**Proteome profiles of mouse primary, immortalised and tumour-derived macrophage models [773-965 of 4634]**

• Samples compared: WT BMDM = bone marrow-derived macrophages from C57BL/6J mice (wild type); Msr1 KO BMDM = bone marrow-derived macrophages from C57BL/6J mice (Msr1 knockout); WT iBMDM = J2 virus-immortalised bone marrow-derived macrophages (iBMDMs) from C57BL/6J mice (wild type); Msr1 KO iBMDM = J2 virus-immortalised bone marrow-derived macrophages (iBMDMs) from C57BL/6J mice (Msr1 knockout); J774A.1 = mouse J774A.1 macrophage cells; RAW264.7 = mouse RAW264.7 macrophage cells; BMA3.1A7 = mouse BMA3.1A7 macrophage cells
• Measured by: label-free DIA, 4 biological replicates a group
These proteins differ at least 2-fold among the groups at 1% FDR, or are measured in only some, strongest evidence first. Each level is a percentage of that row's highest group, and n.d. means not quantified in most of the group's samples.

gene,name,WT BMDM,Msr1 KO BMDM,WT iBMDM,Msr1 KO iBMDM,J774A.1,RAW264.7,BMA3.1A7
Smarcc1,SWI/SNF complex subunit SMARCC1,16,18,59,73,100,45,61
Top1,DNA topoisomerase 1,24,31,52,44,88,32,100
Cnp,"2',3'-cyclic-nucleotide 3'-phosphodiesterase",59,65,23,17,100,18,14
Plod3,Multifunctional procollagen lysine hydroxylase and glycosyltransferase LH3,24,27,30,19,60,100,23
Mrpl46,Large ribosomal subunit protein mL46,29,20,83,100,72,61,21
Mrpl53,Large ribosomal subunit protein mL53,28,8,83,100,80,79,29
Dok3,Docking protein 3,43,56,16,10,22,100,18
Jmjd6,Bifunctional arginine demethylase and lysyl-hydroxylase JMJD6,10,15,61,100,56,66,92
Supv3l1,"ATP-dependent RNA helicase SUPV3L1, mitochondrial",14,16,81,100,31,55,43
Polr1g,DNA-directed RNA polymerase I subunit RPA34,n.d.,13,92,100,50,58,80
Dars2,"Aspartate--tRNA ligase, mitochondrial",17,18,76,98,61,100,42
Xrcc1,DNA repair protein XRCC1,24,23,95,100,58,89,85
Aurkb,Aurora kinase B,6,14,24,60,100,17,28
U2af1,Splicing factor U2AF 35 kDa subunit,19,20,80,84,100,85,60
Mpi,Mannose-6-phosphate isomerase,n.d.,n.d.,100,78,38,64,14
Cd47,Leukocyte surface antigen CD47,100,66,6,11,57,30,6
Ssr1,Translocon-associated protein subunit alpha,21,20,76,100,88,75,33
Pinx1,PIN2/TERF1-interacting telomerase inhibitor 1,9,23,62,100,59,61,88
Rhog,Rho-related GTP-binding protein RhoG,100,93,29,23,62,38,30
Creld1,Protein disulfide isomerase Creld1,52,36,25,21,100,69,9
Prdx1,Peroxiredoxin-1,100,100,40,37,25,33,21
Arrb2,Beta-arrestin-2,47,49,30,24,100,27,75
Por,NADPH--cytochrome P450 reductase,86,100,40,67,30,29,21
Prps2/Prps1,Ribose-phosphate pyrophosphokinase 2,11,17,90,100,66,65,41
Septin6,Septin-6,40,44,24,19,35,18,100
Rif1,Telomere-associated protein RIF1,15,15,46,69,100,40,77
Calu,Calumenin,100,94,32,19,60,46,42
Myo5a,Unconventional myosin-Va,97,100,39,47,24,27,20
Amdhd2,N-acetylglucosamine-6-phosphate deacetylase,97,100,29,16,17,61,16
Ncf4,Neutrophil cytosol factor 4,42,35,22,16,100,56,19
Abi1,Abl interactor 1,97,100,27,23,47,54,32
Pacs2,Phosphofurin acidic cluster sorting protein 2,100,87,13,11,n.d.,26,29
Wdr7,WD repeat-containing protein 7,73,100,55,55,18,46,12
Dynll2,"Dynein light chain 2, cytoplasmic",85,100,29,32,18,17,82
Sap18,Histone deacetylase complex subunit SAP18,18,21,52,67,100,56,37
Rgs19,Regulator of G-protein signaling 19,64,49,n.d.,10,100,59,15
Tanc1,Protein TANC1,n.d.,n.d.,11,n.d.,58,15,100
Hk3,Hexokinase-3,78,100,30,30,12,28,32
Xdh,Xanthine dehydrogenase/oxidase,88,100,13,28,28,27,32
Eps15l1,Epidermal growth factor receptor substrate 15-like 1,100,85,28,24,35,36,35
Ncdn,Neurochondrin,n.d.,10,59,100,33,53,55
Umps,Uridine 5'-monophosphate synthase,17,22,76,100,62,53,71
Paip2,Polyadenylate-binding protein-interacting protein 2,36,24,13,8,n.d.,n.d.,100
Ppp1r12c,Protein phosphatase 1 regulatory subunit 12C,89,100,20,21,27,34,25
Ap3d1,AP-3 complex subunit delta-1,93,100,47,32,21,45,26
Mrpl48,Large ribosomal subunit protein mL48,n.d.,n.d.,100,84,67,85,5
Nol6,Nucleolar protein 6,6,n.d.,69,100,69,45,77
Poglut2,Protein O-glucosyltransferase 2,22,18,43,46,100,52,92
Mocos,Molybdenum cofactor sulfurase,89,100,n.d.,n.d.,10,11,n.d.
Hspa1b/Hspa1a,Heat shock 70 kDa protein 1B,24,22,26,43,15,100,15
Clpb,Mitochondrial disaggregase,15,14,65,76,100,39,43
Pum3,Pumilio homolog 3,19,20,64,88,84,50,100
Mrtfb,Myocardin-related transcription factor B,96,100,54,46,13,20,47
Sgpp1,Sphingosine-1-phosphate phosphatase 1,92,96,31,11,100,52,27
Dcakd,Dephospho-CoA kinase domain-containing protein,25,33,19,26,100,31,42
Myo7a,Unconventional myosin-VIIa,n.d.,n.d.,100,26,7,15,n.d.
Ydjc,Carbohydrate deacetylase,n.d.,n.d.,41,100,12,40,87
Sgta,Small glutamine-rich tetratricopeptide repeat-containing protein alpha,72,70,100,70,15,52,66
Ash2l,Set1/Ash2 histone methyltransferase complex subunit ASH2,19,32,69,74,100,72,81
Anxa11,Annexin A11,100,96,31,33,22,40,21
Pdhx,"Pyruvate dehydrogenase protein X component, mitochondrial",29,21,100,89,79,80,32
Epb41l2,Band 4.1-like protein 2,91,100,43,48,59,34,19
Srgap2,SLIT-ROBO Rho GTPase-activating protein 2,100,95,22,41,57,51,44
Trmt6,tRNA (adenine(58)-N(1))-methyltransferase non-catalytic subunit TRM6,22,25,100,82,35,58,93
Snu13,NHP2-like protein 1,23,20,86,100,100,80,48
Taf5l,TAF5-like RNA polymerase II p300/CBP-associated factor-associated factor 65 kDa subunit 5L,n.d.,n.d.,99,100,58,8,100
Lrrc57,Leucine-rich repeat-containing protein 57,98,100,48,21,14,26,16
Ythdc1,YTH domain-containing protein 1,14,26,63,74,100,67,55
Pacsin2,Protein kinase C and casein kinase substrate in neurons protein 2,86,100,25,36,63,24,42
Arhgef6,Rho guanine nucleotide exchange factor 6,56,51,45,51,35,100,16
Timm9,Mitochondrial import inner membrane translocase subunit Tim9,n.d.,15,100,16,11,11,26
Nedd8,Ubiquitin-like protein NEDD8,100,99,31,24,16,38,73
Tram1,Translocating chain-associated membrane protein 1,86,100,24,36,72,40,41
Mrps31,Small ribosomal subunit protein mS31,21,19,100,90,89,92,58
Dock11,Dedicator of cytokinesis protein 11,95,100,45,49,17,59,53
Pdcd6,Programmed cell death protein 6,100,98,51,55,23,39,61
Stat5a/Stat5b,Signal transducer and activator of transcription 5A,100,98,81,62,24,48,26
Sppl2a,Signal peptide peptidase-like 2A,94,100,16,18,34,16,15
Picalm,Phosphatidylinositol-binding clathrin assembly protein,93,100,25,24,62,35,55
Tep1,Telomerase protein component 1,88,100,15,17,27,60,36
Cyfip1,Cytoplasmic FMR1-interacting protein 1,100,100,22,26,57,41,43
Niban2,Protein Niban 2,100,94,24,41,28,49,22
Slc1a4,Neutral amino acid transporter A,n.d.,n.d.,19,6,n.d.,38,100
Mrpl37,Large ribosomal subunit protein mL37,23,23,100,95,80,63,39
Steap3,Metalloreductase STEAP3,52,55,42,100,24,23,22
Gmfb,Glia maturation factor beta,100,83,52,44,14,53,60
Tmem123,Porimin,100,74,14,19,23,9,34
Atg5,Autophagy protein 5,89,100,36,33,17,25,29
Chchd2,Coiled-coil-helix-coiled-coil-helix domain-containing protein 2,20,9,100,60,72,34,10
Galc,Galactocerebrosidase,100,83,15,14,13,24,n.d.
Reep5,Receptor expression-enhancing protein 5,100,88,27,27,26,22,16
Mov10,Putative helicase MOV-10,15,18,n.d.,n.d.,44,43,100
Pold1,DNA polymerase delta catalytic subunit,21,26,68,46,76,70,100
Myl12b,Myosin regulatory light chain 12B,100,97,25,29,60,43,42
Mtap,S-methyl-5'-thioadenosine phosphorylase,29,31,96,100,35,50,80
Pmpca,Mitochondrial-processing peptidase subunit alpha,16,19,79,100,57,52,31
Gtf2e1,General transcription factor IIE subunit 1,22,30,78,96,40,100,87
Pfkl,"ATP-dependent 6-phosphofructokinase, liver type",17,25,56,39,25,100,58
Irf5,Interferon regulatory factor 5,100,97,27,18,86,69,36
Ndufb7,NADH dehydrogenase [ubiquinone] 1 beta subcomplex subunit 7,27,39,100,77,66,67,6
Dnajb14,DnaJ homolog subfamily B member 14,80,100,15,27,26,30,n.d.
Ssr3,Translocon-associated protein subunit gamma,100,96,25,22,21,33,48
Slco4a1,Solute carrier organic anion transporter family member 4A1,n.d.,n.d.,22,18,n.d.,100,8
Pdlim7,PDZ and LIM domain protein 7,n.d.,36,10,7,100,27,40
Lcp2,Lymphocyte cytosolic protein 2,37,39,32,15,41,100,80
Pls3,Plastin-3,41,38,37,68,36,100,13
Bop1,Ribosome biogenesis protein BOP1,21,24,75,91,86,55,100
Ormdl2,ORM1-like protein 2,95,100,20,37,44,5,50
Map3k3,Mitogen-activated protein kinase kinase kinase 3,98,100,11,14,10,21,n.d.
Klhdc4,Kelch domain-containing protein 4,17,21,60,84,55,100,85
Tmod3,Tropomodulin-3,100,91,26,23,31,42,47
Rcc1,Regulator of chromosome condensation,22,22,52,70,100,48,49
Acaca,Acetyl-CoA carboxylase 1,20,22,72,100,32,61,85
Rtn3,Reticulon-3,95,100,22,29,39,22,31
Atf2,Cyclic AMP-dependent transcription factor ATF-2,n.d.,26,61,22,11,15,100
Synj1,Synaptojanin-1,100,88,28,20,17,40,23
Grsf1,G-rich sequence factor 1,13,12,43,100,41,36,30
Lasp1,LIM and SH3 domain protein 1,100,99,29,34,21,39,25
Irag2,"Inositol 1,4,5-triphosphate receptor associated 2",40,33,22,26,100,53,15
Rbm34,RNA-binding protein 34,18,13,38,52,100,35,56
Cd44,CD44 antigen,100,96,25,33,65,33,22
Plxnd1,Plexin-D1,100,77,n.d.,15,42,8,n.d.
Mdp1,Magnesium-dependent phosphatase 1,100,86,28,11,10,61,19
Atg3,Ubiquitin-like-conjugating enzyme ATG3,93,100,52,50,24,73,32
Stard3nl,STARD3 N-terminal-like protein,96,100,15,22,36,21,21
Impdh1,Inosine-5'-monophosphate dehydrogenase 1,42,52,14,54,22,64,100
Csnk2a1,Casein kinase II subunit alpha,30,33,79,65,76,62,100
Plgrkt,Plasminogen receptor (KT),100,69,75,35,77,45,15
Nln,"Neurolysin, mitochondrial",57,52,92,100,19,59,35
Map4k1,Mitogen-activated protein kinase kinase kinase kinase 1,n.d.,n.d.,19,8,47,32,100
Vti1b,Vesicle transport through interaction with t-SNAREs homolog 1B,100,96,45,60,85,54,21
Mcm6,DNA replication licensing factor MCM6,21,28,41,48,100,39,62
Bola2,BolA-like protein 2,47,41,93,51,13,42,100
Srfbp1,Serum response factor-binding protein 1,11,11,66,99,89,58,100
Mrps22,Small ribosomal subunit protein mS22,27,25,83,100,80,73,63
Pfdn1,Prefoldin subunit 1,69,68,94,12,8,16,100
Kdsr,3-ketodihydrosphingosine reductase,14,12,26,100,22,30,n.d.
Phf14,PHD finger protein 14,19,16,54,64,100,56,45
Man2b2,Epididymis-specific alpha-mannosidase,100,75,25,25,28,29,17
Snrpf,Small nuclear ribonucleoprotein F,20,13,100,71,59,66,41
Cstf1,Cleavage stimulation factor subunit 1,26,21,85,83,100,52,69
Ctsh,Pro-cathepsin H,100,94,11,16,10,n.d.,n.d.
Trnt1,"CCA tRNA nucleotidyltransferase 1, mitochondrial",28,27,84,100,89,75,58
Cpt1a,"Carnitine O-palmitoyltransferase 1, liver isoform",94,100,17,28,21,28,n.d.
Cyria,CYFIP-related Rac1 interactor A,100,90,58,58,17,n.d.,25
Dpp7,Dipeptidyl peptidase 2,100,89,23,26,12,28,26
Aqr,RNA helicase aquarius,20,19,62,83,100,53,48
Hfe,Hereditary hemochromatosis protein homolog,76,100,11,20,12,18,n.d.
U2af2,Splicing factor U2AF 65 kDa subunit,19,25,83,71,100,59,79
Taok1,Serine/threonine-protein kinase TAO1,92,100,14,19,30,26,45
Dhrs7b,Dehydrogenase/reductase SDR family member 7B,33,30,63,100,61,45,20
Rrm1,Ribonucleoside-diphosphate reductase large subunit,14,15,63,100,39,24,96
Fsaf1,40S small subunit processome assembly factor 1,n.d.,17,74,88,75,24,100
Nol7,U3 small nucleolar RNA-associated protein NOL7,10,30,60,89,85,67,100
Hpcal1,Hippocalcin-like protein 1,100,95,31,21,25,26,23
Amfr,E3 ubiquitin-protein ligase AMFR,100,85,22,32,41,35,20
Bst2,Bone marrow stromal antigen 2,100,88,13,21,68,35,12
Nol8,Nucleolar protein 8,n.d.,8,72,81,54,54,100
Hectd3,E3 ubiquitin-protein ligase HECTD3,65,100,41,40,26,48,18
Baz1a,Bromodomain adjacent to zinc finger domain protein 1A,23,15,43,71,100,36,51
Esd,S-formylglutathione hydrolase,100,98,30,51,35,59,18
Glrx,Glutaredoxin-1,100,98,27,19,55,56,35
Dock10,Dedicator of cytokinesis protein 10,95,100,27,42,73,70,20
Rock1,Rho-associated protein kinase 1,92,100,42,51,20,81,26
Sidt2,SID1 transmembrane family member 2,100,77,11,9,12,16,n.d.
Cse1l,Exportin-2,21,24,59,48,41,32,100
Larp7,La-related protein 7,26,29,65,62,66,57,100
Agpat5,1-acyl-sn-glycerol-3-phosphate acyltransferase epsilon,27,21,36,100,82,39,20
Ipo4,Importin-4,26,27,45,57,18,71,100
Nagk,N-acetyl-D-glucosamine kinase,99,100,36,17,27,66,32
Psmb5,Proteasome subunit beta type-5,19,22,94,100,39,49,64
Myo1e,Unconventional myosin-Ie,100,85,73,56,91,77,21
Cox7a2l,"Cytochrome c oxidase subunit 7A2-like, mitochondrial",8,9,25,51,100,21,11
Msrb2,"Methionine-R-sulfoxide reductase B2, mitochondrial",60,60,16,100,54,11,24
Capns1,Calpain small subunit 1,100,96,16,21,57,49,28
Smim12,Small integral membrane protein 12,7,3,n.d.,100,n.d.,n.d.,6
Snx12,Sorting nexin-12,100,97,49,42,29,43,37
Coro1c,Coronin-1C,87,96,100,91,78,85,25
Pofut2,GDP-fucose protein O-fucosyltransferase 2,100,84,24,16,61,56,47
Rdh13,Retinol dehydrogenase 13,18,26,100,77,52,36,33
Ppig,Peptidyl-prolyl cis-trans isomerase G,18,30,99,100,94,90,38
Fabp3,"Fatty acid-binding protein, heart",39,49,n.d.,100,n.d.,10,n.d.
Sf3b3,Splicing factor 3B subunit 3,27,26,74,78,100,60,62
Ddx39b,Spliceosome RNA helicase Ddx39b,25,22,72,59,100,74,47
Mettl1,tRNA (guanine-N(7)-)-methyltransferase,n.d.,8,74,79,31,60,100
Riox2,Ribosomal oxygenase 2,23,21,66,100,33,41,93
Ube2l3,Ubiquitin-conjugating enzyme E2 L3,99,100,60,49,26,55,55
Rrs1,Ribosome biogenesis regulatory protein homolog,20,25,73,90,99,88,100
Slc38a10,Solute carrier family 38 member 10,94,100,19,14,53,34,17
Chmp4b,Charged multivesicular body protein 4b,100,91,54,28,27,26,76
Cdk6,Cyclin-dependent kinase 6,98,100,21,37,58,67,67
Shoc2,Leucine-rich repeat protein SHOC-2,100,74,17,17,39,43,94
Mmp12,Macrophage metalloelastase,100,72,n.d.,7,4,n.d.,n.d.